## Phosphorylation sites in human retinal pigment epithelial cells treated with a USP7 inhibitor or okadaic acid [1-244 of 3914]

Human retinal pigment epithelial cells were left untreated, exposed to a USP7 inhibitor for 2 or 4 hours, or treated with okadaic acid, and phosphopeptides were enriched on titanium dioxide for quantification. USP7 is a deubiquitinase whose inhibitors stabilise p53 but also stall DNA replication and cause premature activation of mitotic kinases such as CDK1. The study proposes that this happens because USP7 supports the phosphatase PP2A, which normally opposes mitotic kinases. Okadaic acid inhibits PP2A (and PP1 at higher concentrations), so it serves as a reference for loss of phosphatase activity.

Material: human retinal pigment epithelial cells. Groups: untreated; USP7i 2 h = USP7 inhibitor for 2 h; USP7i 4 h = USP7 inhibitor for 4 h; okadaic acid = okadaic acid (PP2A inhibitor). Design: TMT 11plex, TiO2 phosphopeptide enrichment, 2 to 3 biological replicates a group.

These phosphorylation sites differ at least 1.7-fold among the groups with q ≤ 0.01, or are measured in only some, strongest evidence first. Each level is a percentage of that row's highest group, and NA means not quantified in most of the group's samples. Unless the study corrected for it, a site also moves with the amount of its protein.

| gene | site | accession | description | untreated | USP7i 2 h | USP7i 4 h | okadaic acid |
| --- | --- | --- | --- | --- | --- | --- | --- |
| VIM | S87 | P08670 | Vimentin | 2 | 2 | 2 | 100 |
| CDC42BPB | S414 and/or S417 | Q9Y5S2 | Serine/threonine-protein kinase MRCK beta | 3 | 2 | 3 | 100 |
| FLNC | S2233 | Q14315 | Filamin-C | 4 | 6 | 9 | 100 |
| VIM | S420 | P08670 | Vimentin | 4 | 4 | 3 | 100 |
| CAST | S366 | P20810 | Calpastatin | 16 | 4 | 3 | 100 |
| BIRC6 | S1261 | Q9NR09 | Dual E2 ubiquitin-conjugating enzyme/E3 ubiquitin-protein ligase BIRC6 | 4 | 4 | 5 | 100 |
| PRRC1 | S209 | Q96M27 | Protein PRRC1 | 3 | 6 | 7 | 100 |
| VIM | S412 | P08670 | Vimentin | 5 | 4 | 4 | 100 |
| AHNAK | S470 | Q09666 | Neuroblast differentiation-associated protein AHNAK | 4 | 4 | 5 | 100 |
| TRIM28 | S501 | Q13263 | Transcription intermediary factor 1-beta | 4 | 5 | 5 | 100 |
| AHNAK | S1298 | Q09666 | Neuroblast differentiation-associated protein AHNAK | 6 | 6 | 6 | 100 |
| PXN | S272 | P49023 | Paxillin | 10 | 4 | 6 | 100 |
| TLN1 | S2338 | Q9Y490 | Talin-1 | 4 | 8 | 13 | 100 |
| AHNAK | S5125 | Q09666 | Neuroblast differentiation-associated protein AHNAK | 9 | 7 | 7 | 100 |
| AHNAK2 | S710 | Q8IVF2 | Protein AHNAK2 | 5 | 8 | 6 | 100 |
| TUBB/TUBB4B/TUBB4A/… | S168 | P07437 | Tubulin beta chain | 6 | 25 | 100 | 6 |
| SMARCA4 | T1384 | P51532 | SWI/SNF-related matrix-associated actin-dependent regulator of chromatin subfamily A member 4 | 100 | 9 | 11 | 49 |
| LRSAM1 | S11 | Q6UWE0 | E3 ubiquitin-protein ligase LRSAM1 | 8 | 10 | 11 | 100 |
| AHNAK2 | S2280 | Q8IVF2 | Protein AHNAK2 | 9 | 8 | 9 | 100 |
| VIM | S430 | P08670 | Vimentin | 11 | 9 | 9 | 100 |
| AKAP13 | S2567 | Q12802 | A-kinase anchor protein 13 | 7 | 32 | 59 | 100 |
| DNAJC9 | S215 | Q8WXX5 | DnaJ homolog subfamily C member 9 | 6 | 8 | 7 | 100 |
| TLN1 | T144 | Q9Y490 | Talin-1 | 8 | 10 | 10 | 100 |
| TGFB1I1 | S166 | O43294 | Transforming growth factor beta-1-induced transcript 1 protein | 20 | 7 | 11 | 100 |
| THOC1 | T417 and/or T428 | Q96FV9 | THO complex subunit 1 | 10 | 9 | 7 | 100 |
| MAP1B | S1520 | P46821 | Microtubule-associated protein 1B | 11 | 12 | 12 | 100 |
| AHNAK | S4360 | Q09666 | Neuroblast differentiation-associated protein AHNAK | 9 | 8 | 8 | 100 |
| AHNAK2 | S713 | Q8IVF2 | Protein AHNAK2 | 8 | 10 | 9 | 100 |
| TNKS1BP1 | S936 | Q9C0C2 | 182 kDa tankyrase-1-binding protein | 9 | 10 | 11 | 100 |
| RAI14 | T360 | Q9P0K7 | Ankycorbin | 14 | 9 | 10 | 100 |
| SH3GL1/SH3GL3/SH3GL2 | S2 | Q99961 | Endophilin-A2 | 6 | 8 | 13 | 100 |
| MAP4 | S5 | P27816 | Microtubule-associated protein 4 | 6 | 19 | 24 | 100 |
| RANBP2 | S1942 | P49792 | E3 SUMO-protein ligase RanBP2 | 8 | 14 | 20 | 100 |
| AHNAK2 | S1036 | Q8IVF2 | Protein AHNAK2 | 6 | 5 | 7 | 100 |
| CD2AP | S463 | Q9Y5K6 | CD2-associated protein | 10 | 8 | 10 | 100 |
| CDV3 | S8 | Q9UKY7 | Protein CDV3 homolog | 8 | 8 | 8 | 100 |
| CYLD | S418 and/or S422 | Q9NQC7 | Ubiquitin carboxyl-terminal hydrolase CYLD | 7 | 6 | 6 | 100 |
| RANBP2/RGPD3/RGPD4 | S809 | P49792 | E3 SUMO-protein ligase RanBP2 | 10 | 9 | 9 | 100 |
| FLNC | S2624 | Q14315 | Filamin-C | 15 | 13 | 13 | 100 |
| EIF2S2 | S105 | P20042 | Eukaryotic translation initiation factor 2 subunit 2 | 11 | 31 | 41 | 100 |
| AHNAK | T3366 | Q09666 | Neuroblast differentiation-associated protein AHNAK | 8 | 16 | 12 | 100 |
| TUBA1C | S439 | Q9BQE3 | Tubulin alpha-1C chain | 12 | 62 | 100 | 11 |
| AHNAK | S1042 | Q09666 | Neuroblast differentiation-associated protein AHNAK | 10 | 11 | 11 | 100 |
| DSG2 | S893 | Q14126 | Desmoglein-2 | 9 | 13 | 15 | 100 |
| HECTD1 | S1544 | Q9ULT8 | E3 ubiquitin-protein ligase HECTD1 | 9 | 12 | 14 | 100 |
| MAP4 | S605 | P27816 | Microtubule-associated protein 4 | 11 | 10 | 9 | 100 |
| RAD23B | T155 | P54727 | UV excision repair protein RAD23 homolog B | 10 | 38 | 43 | 100 |
| VIM | S419 | P08670 | Vimentin | 13 | 11 | 10 | 100 |
| PRDX2 | S112 | P32119 | Peroxiredoxin-2 | 8 | 39 | 100 | 7 |
| UACA | T259 | Q9BZF9 | Uveal autoantigen with coiled-coil domains and ankyrin repeats | 8 | 12 | 13 | 100 |
| TNKS1BP1 | S882 | Q9C0C2 | 182 kDa tankyrase-1-binding protein | 11 | 15 | 18 | 100 |
| HNRNPA0 | S88 | Q13151 | Heterogeneous nuclear ribonucleoprotein A0 | 7 | 44 | 100 | 22 |
| HNRNPA0 | S84 | Q13151 | Heterogeneous nuclear ribonucleoprotein A0 | 10 | 53 | 100 | 21 |
| SRRT | S136 | Q9BXP5 | Serrate RNA effector molecule homolog | 10 | 17 | 23 | 100 |
| EIF5B | S435 | O60841 | Eukaryotic translation initiation factor 5B | 13 | 13 | 12 | 100 |
| EIF4B | S230 | P23588 | Eukaryotic translation initiation factor 4B | 11 | 11 | 11 | 100 |
| HDLBP | S1245 | Q00341 | Vigilin | 6 | 5 | 9 | 100 |
| PHLDB1 | S638 | Q86UU1 | Pleckstrin homology-like domain family B member 1 | 11 | 13 | 14 | 100 |
| LARP4B | S556 | Q92615 | La-related protein 4B | 9 | 11 | 14 | 100 |
| AHNAK | S2138 | Q09666 | Neuroblast differentiation-associated protein AHNAK | 8 | 9 | 7 | 100 |
| CDV3 | S30 | Q9UKY7 | Protein CDV3 homolog | 8 | 22 | 23 | 100 |
| KIF4A | T799 | O95239 | Chromosome-associated kinesin KIF4A | 11 | 15 | 14 | 100 |
| PRKRA | T171 | O75569 | Interferon-inducible double-stranded RNA-dependent protein kinase activator A | 8 | 20 | 27 | 100 |
| LMNA | T10 | P02545 | Prelamin-A/C | 16 | 16 | 12 | 100 |
| DDX3X/DDX3Y | S594 | O00571 | ATP-dependent RNA helicase DDX3X | 10 | 17 | 13 | 100 |
| FUS | S277 | P35637 | RNA-binding protein FUS | 10 | 12 | 10 | 100 |
| MAPRE1 | S155 | Q15691 | Microtubule-associated protein RP/EB family member 1 | 14 | 13 | 14 | 100 |
| FLNC | T2238 | Q14315 | Filamin-C | 8 | 12 | 18 | 100 |
| PLEC | S4406 | Q15149 | Plectin | 13 | 15 | 18 | 100 |
| BCAR3 | S164 | O75815 | Breast cancer anti-estrogen resistance protein 3 | 12 | 94 | 100 | 12 |
| EGFR | T1078 | P00533 | Epidermal growth factor receptor | 10 | 27 | 28 | 100 |
| AHNAK | S2287 | Q09666 | Neuroblast differentiation-associated protein AHNAK | 11 | 11 | 11 | 100 |
| CCNB2 | S392 | O95067 | G2/mitotic-specific cyclin-B2 | 10 | 42 | 100 | 11 |
| DDX3X/DDX3Y | S74 | O00571 | ATP-dependent RNA helicase DDX3X | 10 | 13 | 18 | 100 |
| STRN4 | S234 | Q9NRL3 | Striatin-4 | 14 | 13 | 9 | 100 |
| MACF1 | T4937 and/or S4945 and/or S4946 | Q9UPN3 | Microtubule-actin cross-linking factor 1, isoforms 1/2/3/4/5 | 9 | 13 | 21 | 100 |
| LMNA | S423 | P02545 | Prelamin-A/C | 15 | 23 | 22 | 100 |
| MAP1B | S1852 | P46821 | Microtubule-associated protein 1B | 13 | 24 | 24 | 100 |
| EDC4 | S583 | Q6P2E9 | Enhancer of mRNA-decapping protein 4 | 22 | 13 | 14 | 100 |
| SH3BP4 | S251 | Q9P0V3 | SH3 domain-binding protein 4 | 9 | 38 | 64 | 100 |
| LMO7 | S211 | Q8WWI1 | LIM domain only protein 7 | 9 | 12 | 16 | 100 |
| ZC3H13 | S1364 | Q5T200 | Zinc finger CCCH domain-containing protein 13 | 13 | 15 | 23 | 100 |
| SQSTM1 | S355 | Q13501 | Sequestosome-1 | 12 | 14 | 12 | 100 |
| DDX5 | S520 | P17844 | Probable ATP-dependent RNA helicase DDX5 | 9 | 16 | 29 | 100 |
| EIF4B | S16 | P23588 | Eukaryotic translation initiation factor 4B | 16 | 17 | 16 | 100 |
| AHNAK2 | S1033 | Q8IVF2 | Protein AHNAK2 | 12 | 12 | 12 | 100 |
| CCT2 | S260 | P78371 | T-complex protein 1 subunit beta | 13 | 13 | 18 | 100 |
| CTNND1 | S11 | O60716 | Catenin delta-1 | 12 | 10 | 9 | 100 |
| RGPD5/RGPD8/RANBP2/… | S914 | Q99666 | RANBP2-like and GRIP domain-containing protein 5/6 | 12 | 13 | 15 | 100 |
| DDX3X/DDX3Y | S71 | O00571 | ATP-dependent RNA helicase DDX3X | 12 | 12 | 16 | 100 |
| AHNAK | S5393 | Q09666 | Neuroblast differentiation-associated protein AHNAK | 15 | 14 | 13 | 100 |
| AKAP13 | S1363 | Q12802 | A-kinase anchor protein 13 | 14 | 16 | 21 | 100 |
| TUBB/TUBB4B/TUBB4A/… | S172 | P07437 | Tubulin beta chain | 13 | 41 | 100 | 13 |
| FASN | T827 and/or S831 | P49327 | Fatty acid synthase | 12 | 46 | 100 | 17 |
| CAST | S527 | P20810 | Calpastatin | 8 | 10 | 13 | 100 |
| MAP4 | S609 | P27816 | Microtubule-associated protein 4 | 15 | 14 | 12 | 100 |
| MAP1B | S544 | P46821 | Microtubule-associated protein 1B | 11 | 12 | 12 | 100 |
| EIF4G1 | T1054 | Q04637 | Eukaryotic translation initiation factor 4 gamma 1 | 14 | 14 | 20 | 100 |
| ADD1 | S586 | P35611 | Alpha-adducin | 19 | 34 | 100 | 10 |
| HNRNPA1 | S337 | P09651 | Heterogeneous nuclear ribonucleoprotein A1 | 13 | 14 | 14 | 100 |
| CEP170 | S452 | Q5SW79 | Centrosomal protein of 170 kDa | 13 | 13 | 13 | 100 |
| NUP153 | S614 | P49790 | Nuclear pore complex protein Nup153 | 12 | 54 | 100 | 12 |
| KIF11 | T1029 | P52732 | Kinesin-like protein KIF11 | 13 | 14 | 13 | 100 |
| RBM15 | S724 | Q96T37 | RNA-binding protein 15 | 100 | 44 | 29 | 7 |
| SF3A3 | T298 and/or S299 | Q12874 | Splicing factor 3A subunit 3 | 13 | 14 | 14 | 100 |
| GYS1 | S698 | P13807 | Glycogen [starch] synthase, muscle | 100 | 8 | 5 | 93 |
| MAP1B | T1853 | P46821 | Microtubule-associated protein 1B | 13 | 26 | 26 | 100 |
| MVP | T442 | Q14764 | Major vault protein | 15 | 15 | 15 | 100 |
| CKAP5 | T569 | Q14008 | Cytoskeleton-associated protein 5 | 20 | 16 | 13 | 100 |
| ARHGEF2 | S142 | Q92974 | Rho guanine nucleotide exchange factor 2 | 11 | 29 | 38 | 100 |
| CHAF1A | S803 | Q13111 | Chromatin assembly factor 1 subunit A | 15 | 89 | 100 | 57 |
| WASH3P/WASH2P/WASH6P/… | S215 | C4AMC7 | Putative WAS protein family homolog 3 | 15 | 16 | 14 | 100 |
| YTHDF3 | T177 | Q7Z739 | YTH domain-containing family protein 3 | 14 | 12 | 15 | 100 |
| AHNAK2 | S1198 | Q8IVF2 | Protein AHNAK2 | 17 | 16 | 15 | 100 |
| AHNAK2 | S871 | Q8IVF2 | Protein AHNAK2 | 16 | 13 | 13 | 100 |
| TUBB/TUBB4B/TUBB4A/… | T166 | P07437 | Tubulin beta chain | 6 | 22 | 100 | 7 |
| SEPTIN9 | S82 | Q9UHD8 | Septin-9 | 16 | 11 | 11 | 100 |
| LMNA | S12 | P02545 | Prelamin-A/C | 20 | 18 | 15 | 100 |
| STK25/STK24/STK26 | T168 | O00506 | Serine/threonine-protein kinase 25 | 12 | 17 | 14 | 100 |
| PKN2 | S21 | Q16513 | Serine/threonine-protein kinase N2 | 15 | 12 | 15 | 100 |
| TUBGCP3 | S896 | Q96CW5 | Gamma-tubulin complex component 3 | 21 | 12 | 11 | 100 |
| RB1CC1 | S1286 | Q8TDY2 | RB1-inducible coiled-coil protein 1 | 12 | 11 | 11 | 100 |
| TPX2 | S125 | Q9ULW0 | Targeting protein for Xklp2 | 18 | 15 | 17 | 100 |
| MAP4 | T287 | P27816 | Microtubule-associated protein 4 | 17 | 14 | 12 | 100 |
| RELCH | S182 | Q9P260 | RAB11-binding protein RELCH | 74 | 87 | 100 | 13 |
| TOM1 | S355 | O60784 | Target of Myb1 membrane trafficking protein | 17 | 16 | 17 | 100 |
| SAFB2 | S207 | Q14151 | Scaffold attachment factor B2 | 13 | 16 | 16 | 100 |
| AHNAK | S5784 | Q09666 | Neuroblast differentiation-associated protein AHNAK | 100 | 68 | 53 | 16 |
| TUBA1B/TUBA1A/TUBA1C | T82 | P68363 | Tubulin alpha-1B chain | 12 | 38 | 100 | 14 |
| RWDD2B | S275 | P57060 | RWD domain-containing protein 2B | 14 | 71 | 100 | 14 |
| MVP | S445 | Q14764 | Major vault protein | 14 | 14 | 15 | 100 |
| FUS | Y232 | P35637 | RNA-binding protein FUS | 100 | 40 | 15 | 83 |
| ARHGAP17 | S497 | Q68EM7 | Rho GTPase-activating protein 17 | 18 | 9 | 12 | 100 |
| STMN1 | T146 | P16949 | Stathmin | 11 | 12 | 13 | 100 |
| ANLN | S268 | Q9NQW6 | Anillin | 13 | 17 | 23 | 100 |
| SSB | T389 | P05455 | Lupus La protein | 14 | 22 | 34 | 100 |
| MAP3K4 | S253 | Q9Y6R4 | Mitogen-activated protein kinase kinase kinase 4 | 13 | 17 | 11 | 100 |
| FLNC | S2627 | Q14315 | Filamin-C | 15 | 11 | 13 | 100 |
| DAB2 | S723 | P98082 | Disabled homolog 2 | 14 | 23 | 25 | 100 |
| GIGYF2 | S650 | Q6Y7W6 | GRB10-interacting GYF protein 2 | 100 | 15 | 14 | 41 |
| MYH9 | T1151 | P35579 | Myosin-9 | 13 | 12 | 13 | 100 |
| AHNAK2 | S2635 | Q8IVF2 | Protein AHNAK2 | 12 | 12 | 10 | 100 |
| UBR4 | S1754 | Q5T4S7 | E3 ubiquitin-protein ligase UBR4 | 16 | 14 | 17 | 100 |
| AHNAK2 | S4615 | Q8IVF2 | Protein AHNAK2 | 17 | 16 | 18 | 100 |
| SLC25A3 | S33 | Q00325 | Solute carrier family 25 member 3 | 13 | 33 | 100 | 14 |
| RANBP2 | S2798 | P49792 | E3 SUMO-protein ligase RanBP2 | 16 | 17 | 18 | 100 |
| AHNAK | T4766 | Q09666 | Neuroblast differentiation-associated protein AHNAK | 16 | 38 | 44 | 100 |
| NUP153 | S619 | P49790 | Nuclear pore complex protein Nup153 | 14 | 62 | 100 | 19 |
| AHNAK | T4430 | Q09666 | Neuroblast differentiation-associated protein AHNAK | 18 | 21 | 24 | 100 |
| ABCF2 | S349 | Q9UG63 | ATP-binding cassette sub-family F member 2 | 13 | 19 | 22 | 100 |
| AHNAK | S793 | Q09666 | Neuroblast differentiation-associated protein AHNAK | 14 | 17 | 19 | 100 |
| TCEA1 | S81 | P23193 | Transcription elongation factor A protein 1 | 14 | 18 | 15 | 100 |
| HSP90AA1 | S726 | P07900 | Heat shock protein HSP 90-alpha | 15 | 14 | 15 | 100 |
| PARVA | S28 | Q9NVD7 | Alpha-parvin | 13 | 17 | 18 | 100 |
| COBLL1 | S911 and/or S917 | Q53SF7 | Cordon-bleu protein-like 1 | 13 | 34 | 40 | 100 |
| CASP6 | S79 | P55212 | Caspase-6 | 14 | 45 | 100 | 10 |
| CDC5L | S303 | Q99459 | Cell division cycle 5-like protein | 13 | 56 | 100 | 78 |
| CEP43 | S279 and/or S282 | O95684 | Centrosomal protein 43 | 14 | 15 | 15 | 100 |
| YTHDC1 | T55 | Q96MU7 | YTH domain-containing protein 1 | 12 | 15 | 17 | 100 |
| AHNAK | S1170 | Q09666 | Neuroblast differentiation-associated protein AHNAK | 16 | 17 | 16 | 100 |
| DNMBP | S483 | Q6XZF7 | Dynamin-binding protein | 15 | 45 | 83 | 100 |
| HNRNPM | S513 | P52272 | Heterogeneous nuclear ribonucleoprotein M | 15 | 25 | 34 | 100 |
| ACIN1 | S863 | Q9UKV3 | Apoptotic chromatin condensation inducer in the nucleus | 12 | 25 | 24 | 100 |
| SF3B2 | S344 | Q13435 | Splicing factor 3B subunit 2 | 17 | 22 | 22 | 100 |
| AHNAK2 | S1861 | Q8IVF2 | Protein AHNAK2 | 12 | 13 | 17 | 100 |
| ALYREF | S8 | Q86V81 | THO complex subunit 4 | 22 | 16 | 15 | 100 |
| CTTN | Y289 | Q14247 | Src substrate cortactin | 16 | 15 | 20 | 100 |
| CHAF1A | S806 | Q13111 | Chromatin assembly factor 1 subunit A | 15 | 89 | 100 | 56 |
| AHNAK | S5790 | Q09666 | Neuroblast differentiation-associated protein AHNAK | 17 | 42 | 62 | 100 |
| CEP170 | S654 | Q5SW79 | Centrosomal protein of 170 kDa | 12 | 20 | 19 | 100 |
| MRE11 | S668 | P49959 | Double-strand break repair protein MRE11 | 17 | 21 | 27 | 100 |
| MAP1B | S1764 | P46821 | Microtubule-associated protein 1B | 22 | 19 | 20 | 100 |
| STK4 | S438 | Q13043 | Serine/threonine-protein kinase 4 | 14 | 18 | 22 | 100 |
| SPART | S524 | Q8N0X7 | Spartin | 13 | 26 | 29 | 100 |
| AHNAK2 | S589 | Q8IVF2 | Protein AHNAK2 | 13 | 35 | 47 | 100 |
| PAK2 | S58 | Q13177 | Serine/threonine-protein kinase PAK 2 | 15 | 20 | 21 | 100 |
| AHNAK2 | S1201 | Q8IVF2 | Protein AHNAK2 | 17 | 16 | 15 | 100 |
| CALD1 | S129 | Q05682 | Caldesmon | 16 | 15 | 15 | 100 |
| SNRPD2 | S2 | P62316 | Small nuclear ribonucleoprotein Sm D2 | 16 | 22 | 27 | 100 |
| AHNAK2 | S960 | Q8IVF2 | Protein AHNAK2 | 21 | 19 | 18 | 100 |
| EIF4H | S14 | Q15056 | Eukaryotic translation initiation factor 4H | 14 | 15 | 16 | 100 |
| KRT8 | S258 | P05787 | Keratin, type II cytoskeletal 8 | 12 | 13 | 16 | 100 |
| BCLAF1 | S450 | Q9NYF8 | Bcl-2-associated transcription factor 1 | 20 | 19 | 17 | 100 |
| FLNC | S2236 | Q14315 | Filamin-C | 14 | 23 | 26 | 100 |
| MYH9 | S1916 | P35579 | Myosin-9 | 13 | 26 | 38 | 100 |
| PRDX2/PRDX1 | T142 | P32119 | Peroxiredoxin-2 | 12 | 46 | 100 | 14 |
| KIF4A | S801 | O95239 | Chromosome-associated kinesin KIF4A | 16 | 22 | 19 | 100 |
| AHNAK | S4953 | Q09666 | Neuroblast differentiation-associated protein AHNAK | 15 | 15 | 16 | 100 |
| CDKN2AIP | S131 | Q9NXV6 | CDKN2A-interacting protein | 19 | 22 | 24 | 100 |
| FHIP2A | S199 | Q5W0V3 | FHF complex subunit HOOK interacting protein 2A | 17 | 17 | 16 | 100 |
| LMNA | S403 | P02545 | Prelamin-A/C | 17 | 19 | 18 | 100 |
| DENND5B | S1079 | Q6ZUT9 | DENN domain-containing protein 5B | 10 | 51 | 100 | 40 |
| EIF5B | S66 | O60841 | Eukaryotic translation initiation factor 5B | 14 | 12 | 14 | 100 |
| TBC1D2 | S40 | Q9BYX2 | TBC1 domain family member 2A | 18 | 14 | 15 | 100 |
| DDX5 | S498 | P17844 | Probable ATP-dependent RNA helicase DDX5 | 14 | 18 | 15 | 100 |
| ANLN | S688 | Q9NQW6 | Anillin | 16 | 21 | 22 | 100 |
| SPTAN1 | S1031 | Q13813 | Spectrin alpha chain, non-erythrocytic 1 | 20 | 41 | 100 | 15 |
| ZNF43 | S691 | P17038 | Zinc finger protein 43 | 19 | 49 | 100 | 15 |
| MSN | S407 | P26038 | Moesin | 100 | 22 | 19 | 32 |
| KRT8 | S475 | P05787 | Keratin, type II cytoskeletal 8 | 15 | 15 | 15 | 100 |
| DENND5B | T1078 | Q6ZUT9 | DENN domain-containing protein 5B | 8 | 45 | 100 | 48 |
| MAP1B | S1276 | P46821 | Microtubule-associated protein 1B | 14 | 11 | 9 | 100 |
| TPM4 | S6 | P67936 | Tropomyosin alpha-4 chain | 14 | 17 | 16 | 100 |
| PCBP1/PCBP2/PCBP3/… | S27 | Q15365 | Poly(rC)-binding protein 1 | 15 | 48 | 100 | 25 |
| VIM | S47 | P08670 | Vimentin | 17 | 21 | 18 | 100 |
| SLC43A3 | S248 | Q8NBI5 | Equilibrative nucleobase transporter 1 | 12 | 30 | 100 | 16 |
| SLK | S779 | Q9H2G2 | STE20-like serine/threonine-protein kinase | 17 | 16 | 15 | 100 |
| TMF1 | S199 | P82094 | TATA element modulatory factor | 19 | 18 | 21 | 100 |
| VIM | T436 | P08670 | Vimentin | 20 | 17 | 17 | 100 |
| AHNAK | T4100 | Q09666 | Neuroblast differentiation-associated protein AHNAK | 20 | 30 | 36 | 100 |
| RANBP1 | S60 | P43487 | Ran-specific GTPase-activating protein | 15 | 56 | 100 | 53 |
| ZFP36 | S113 | P26651 | mRNA decay activator protein ZFP36 | 17 | 15 | 17 | 100 |
| AHNAK2 | S3343 | Q8IVF2 | Protein AHNAK2 | 22 | 19 | 18 | 100 |
| KRT8 | S13 | P05787 | Keratin, type II cytoskeletal 8 | 20 | 20 | 22 | 100 |
| SEC61B | S38 | P60468 | Protein transport protein Sec61 subunit beta | 31 | 14 | 16 | 100 |
| SF3B2 | S343 | Q13435 | Splicing factor 3B subunit 2 | 20 | 27 | 28 | 100 |
| DOCK7 | S1403 | Q96N67 | Dedicator of cytokinesis protein 7 | 14 | 14 | 19 | 100 |
| NAP1L1 | S10 | P55209 | Nucleosome assembly protein 1-like 1 | 15 | 21 | 30 | 100 |
| SYNPO | S838 | Q8N3V7 | Synaptopodin | 16 | 17 | 20 | 100 |
| AHNAK | S1068 | Q09666 | Neuroblast differentiation-associated protein AHNAK | 14 | 23 | 23 | 100 |
| VIM | Y11 | P08670 | Vimentin | 18 | 17 | 18 | 100 |
| LMO7 | S926 | Q8WWI1 | LIM domain only protein 7 | 10 | 13 | 16 | 100 |
| HMGN1 | S7 | P05114 | Non-histone chromosomal protein HMG-14 | 14 | 27 | 23 | 100 |
| MACF1 | S1377 | Q9UPN3 | Microtubule-actin cross-linking factor 1, isoforms 1/2/3/4/5 | 16 | 22 | 27 | 100 |
| MAP1B | S1280 | P46821 | Microtubule-associated protein 1B | 14 | 12 | 10 | 100 |
| AHNAK | T3716 | Q09666 | Neuroblast differentiation-associated protein AHNAK | 18 | 25 | 28 | 100 |
| EIF4G3 | S1074 | O43432 | Eukaryotic translation initiation factor 4 gamma 3 | 18 | 17 | 20 | 100 |
| RBM14 | S256 | Q96PK6 | RNA-binding protein 14 | 17 | 55 | 74 | 100 |
| RARS1 | S21 | P54136 | Arginine--tRNA ligase, cytoplasmic | 14 | 14 | 13 | 100 |
| EEF1A1P5/EEF1A1 | S316 | Q5VTE0 | Putative elongation factor 1-alpha-like 3 | 13 | 44 | 100 | 19 |
| CDV3 | T4 | Q9UKY7 | Protein CDV3 homolog | 18 | 17 | 16 | 100 |
| GIGYF2 | S1100 | Q6Y7W6 | GRB10-interacting GYF protein 2 | 17 | 16 | 18 | 100 |
| USP5 | S785 | P45974 | Ubiquitin carboxyl-terminal hydrolase 5 | 18 | 22 | 23 | 100 |
| RANBP2 | T2800 | P49792 | E3 SUMO-protein ligase RanBP2 | 18 | 18 | 15 | 100 |
| AHNAK2 | S868 | Q8IVF2 | Protein AHNAK2 | 22 | 20 | 20 | 100 |
| TBC1D5 | S558 | Q92609 | TBC1 domain family member 5 | 20 | 57 | 54 | 100 |
| BIRC6 | S590 | Q9NR09 | Dual E2 ubiquitin-conjugating enzyme/E3 ubiquitin-protein ligase BIRC6 | 20 | 18 | 20 | 100 |
| MBD1 | T570 | Q9UIS9 | Methyl-CpG-binding domain protein 1 | 14 | 33 | 41 | 100 |
| PRRC2C | S867 | Q9Y520 | Protein PRRC2C | 17 | 27 | 38 | 100 |
| PALS1 | S245 | Q8N3R9 | Protein PALS1 | 17 | 17 | 17 | 100 |
| CD2BP2 | S118 | O95400 | CD2 antigen cytoplasmic tail-binding protein 2 | 16 | 16 | 15 | 100 |
| TUBA1B/TUBA1A/TUBA1C | T73 | P68363 | Tubulin alpha-1B chain | 17 | 51 | 100 | 23 |
| TACC1 | S153 | O75410 | Transforming acidic coiled-coil-containing protein 1 | 14 | 19 | 23 | 100 |
| HNRNPA3 | S112 | P51991 | Heterogeneous nuclear ribonucleoprotein A3 | 16 | 36 | 100 | 17 |

Most of the top sites peak under okadaic acid and sit on cytoskeletal and adhesion proteins: vimentin S87, S412, S420 and S430, several AHNAK and AHNAK2 sites, talin-1, paxillin and filamin-C. This fits broad inhibition of serine/threonine phosphatases. A few sites follow the USP7 inhibitor instead: beta-tubulin S168 (a peptide shared by several isoforms) peaks at 4 h of inhibition and MAP1B S561 at 2 h. AKAP13 S2567 follows both treatments: it climbs from 2 h to 4 h of inhibition and is highest with okadaic acid.